== Proteome of Mel-167 melanoma circulating tumor cells with inducible cortactin knockdown ==

Mel-167 is a melanoma cell line derived from circulating tumor cells. Cortactin (CTTN) is an actin-binding Src substrate that promotes branched actin assembly and is involved in cell migration and invasive structures. Here a doxycycline-inducible shRNA against CTTN was switched on for three days and compared with the same cells without doxycycline and with cells carrying a control shRNA exposed to doxycycline, which separates the effect of losing cortactin from that of the drug itself.

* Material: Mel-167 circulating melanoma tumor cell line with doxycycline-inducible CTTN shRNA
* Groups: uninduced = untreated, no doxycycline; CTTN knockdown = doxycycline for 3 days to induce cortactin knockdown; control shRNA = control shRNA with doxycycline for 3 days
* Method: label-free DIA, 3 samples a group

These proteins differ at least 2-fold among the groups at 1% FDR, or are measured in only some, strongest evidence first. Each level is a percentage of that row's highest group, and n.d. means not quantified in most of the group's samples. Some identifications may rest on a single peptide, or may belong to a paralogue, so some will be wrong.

gene_name	protein_id	uninduced	CTTN knockdown	control shRNA
GDF15	Q99988	12	100	7
CTTN	Q14247	95	18	100
TP53	P04637	12	100	11
HJURP	Q8NCD3	100	17	85
TACC3	Q9Y6A5	100	17	88
NUSAP1	Q9BXS6	100	21	80
KIF2C	Q99661	100	23	97
TPX2	Q9ULW0	100	19	78
CENPF	P49454	100	25	76
SKA3	Q8IX90	100	20	84
TYMS	P04818	100	17	95
CKS1B	P61024	100	24	68
CCNB1	P14635	100	23	82
UHRF1	Q96T88	100	28	79
FABP3	P05413	100	91	21
SQSTM1	Q13501	44	100	25
KIF20A	O95235	100	26	84
ANLN	Q9NQW6	100	26	87
TK1	P04183	100	27	95
UHRF2/UHRF1	Q96PU4	100	26	95
TRIM22	Q8IYM9	16	100	23
SCD	O00767	100	26	51
CCNB2	O95067	100	20	79
BRCA1	P38398	100	18	88
ALDH1A3	P47895	35	27	100
RIOK3	O14730	28	100	32
PTAR1	Q7Z6K3	100	28	92
TTK	P33981	90	20	100
SPAG5	Q96R06	100	29	88
DLGAP5	Q15398	79	22	100
RACGAP1	Q9H0H5	100	20	80
SOD3	P08294	34	27	100
RNF10	Q8N5U6	29	100	21
CIT	O14578	76	28	100
KIFC1	Q9BW19	92	34	100
PLK1	P53350	96	32	100
GINS3	Q9BRX5	100	28	92
SHCBP1	Q8NEM2	100	27	75
SLC30A1	Q9Y6M5	33	100	47
P3H2	Q8IVL5	100	100	35
NDC80	O14777	100	34	94
FAM117B	Q6P1L5	100	25	74
METAP2	P50579	100	34	87
RADX	Q6NSI4	100	26	43
ADSS1	Q8N142	24	29	100
RAD54B	Q9Y620	100	25	100
AURKB	Q96GD4	100	31	93
CKAP2	Q8WWK9	100	36	99
IQGAP3	Q86VI3	99	29	100
PTPRF	P10586	55	27	100
KIF23	Q02241	100	29	74
CTDSPL2	Q05D32	96	34	100
PSRC1	Q6PGN9	100	33	100
MAPT	P10636	100	97	34
INCENP	Q9NQS7	100	27	89
TP53I3	Q53FA7	30	100	100
PLAT	P00750	41	100	31
EEF2K	O00418	90	34	100
UBE2T	Q9NPD8	99	33	100
ECM1	Q16610	83	100	33
PBK	Q96KB5	100	33	77
KIF4A	O95239	100	38	86
FANCI	Q9NVI1	100	38	88
KANK2	Q63ZY3	100	36	66
FIGNL1	Q6PIW4	100	30	90
STMN1	P16949	98	39	100
POLE	Q07864	71	36	100
TNFRSF10B	O14763	39	100	35
NUF2	Q9BZD4	100	26	85
IBTK	Q9P2D0	100	35	93
CEP55	Q53EZ4	100	28	72
CHAF1A	Q13111	100	37	80
ATP11C	Q8NB49	100	37	85
TIMELESS	Q9UNS1	100	34	98
GRAMD2B	Q96HH9	100	30	88
FADS2	O95864	100	40	94
HMMR	O75330	100	32	80
KIF11	P52732	100	39	89
NEK9	Q8TD19	35	44	100
SKA1	Q96BD8	100	33	94
SLFN11	Q7Z7L1	78	34	100
MVP	Q14764	40	88	100
ESPL1	Q14674	100	36	62
CYFIP2	Q96F07	36	100	53
KIF22	Q14807	100	38	70
CLDN1	O95832	39	42	100
PCDH7	O60245	76	35	100
FDXR	P22570	36	100	50
WDHD1	O75717	74	42	100
DIAPH3	Q9NSV4	95	41	100
FADS1	O60427	100	33	79
GMNN	O75496	80	32	100
BZW2	Q9Y6E2	100	44	98
RNF168	Q8IYW5	100	33	60
HELLS	Q9NRZ9	100	37	91
LIMD1	Q9UGP4	45	35	100
CAND2	O75155	65	40	100
LRP12	Q9Y561	65	100	35
CIP2A	Q8TCG1	100	44	83
CBR4	Q8N4T8	52	34	100
BAX	Q07812	43	100	54
CEP170B	Q9Y4F5	42	63	100
DHFR	P00374	94	34	100
CEBPB	P17676	51	100	38
ITGA4	P13612	64	45	100
HMGCR	P04035	53	45	100
NSD2	O96028	100	43	97
KIF15	Q9NS87	99	41	100
TSHZ1	Q6ZSZ6	71	38	100
CYB5A	P00167	80	40	100
BCL2L2	Q92843	60	34	100
UQCC2	Q9BRT2	45	100	57
RB1	P06400	86	46	100
SPDL1	Q96EA4	100	36	79
INF2	Q27J81	46	44	100
RIPK4	P57078	43	100	61
NCAPH	Q15003	94	44	100
RIF1	Q5UIP0	100	47	93
GAS6	Q14393	89	100	44
SLC20A1	Q8WUM9	52	100	44
MDC1	Q14676	100	45	94
KIF14	Q15058	100	41	90
KPNA2	P52292	89	39	100
ATAD2	Q6PL18	100	43	80
TRPV2	Q9Y5S1	48	76	100
ECI1	P42126	79	100	48
PLEKHB2	Q96CS7	58	100	40
HLTF	Q14527	97	46	100
OXR1	Q8N573	53	41	100
CYP51A1	Q16850	100	49	71
THTPA	Q9BU02	45	49	100
ABCC5	O15440	57	100	44
ZNF462	Q96JM2	84	47	100
CBX4	O00257	87	43	100
CHAF1B	Q13112	100	47	88
PTOV1	Q86YD1	91	41	100
GPRC5B	Q9NZH0	100	44	82
RING1/RNF2	Q06587	67	43	100
FGF2	P09038	51	100	42
MX1	P20591	92	100	43
WARS1	P23381	49	60	100
HSD17B8	Q92506	51	42	100
PSIP1	O75475	100	46	84
AGK	Q53H12	59	100	48
EXO1	Q9UQ84	100	45	88
HEATR5A	Q86XA9	57	45	100
HIRIP3	Q9BW71	100	43	77
TMEM65	Q6PI78	68	100	50
TLK2/TLK1	Q86UE8	100	44	65
POLA1	P09884	100	50	94
RAD18	Q9NS91	100	48	64
MCU	Q8NE86	86	100	47
OCIAD2	Q56VL3	82	100	46
MTA1	Q13330	69	48	100
LMCD1	Q9NZU5	79	48	100
SLC7A8	Q9UHI5	84	100	45
COL12A1	Q99715	47	100	59
RIOK2	Q9BVS4	93	100	50
STXBP6	Q8NFX7	52	45	100
PLEKHF1	Q96S99	65	100	45
USP11	P51784	69	47	100
ALDH1A1	P00352	45	58	100
ANKRD40	Q6AI12	77	47	100
SLC38A1	Q9H2H9	100	96	46
ZNF532	Q9HCE3	87	47	100
S100A4	P26447	71	100	49
LRP10	Q7Z4F1	47	100	75
HTRA1	Q92743	100	88	50
GAA	P10253	50	78	100
GINS4	Q9BRT9	100	49	94
FSCN1	Q16658	50	59	100

Under knockdown, cortactin falls to about a fifth of its level in the other groups, while p53 and its target GDF15 rise sharply, together with BAX, SQSTM1 and TRIM22. Proteins of mitosis and DNA synthesis, including cyclins B1 and B2, Aurora B, TPX2, thymidylate synthase and thymidine kinase, drop to roughly a fifth to a third, a pattern typical of cell-cycle arrest.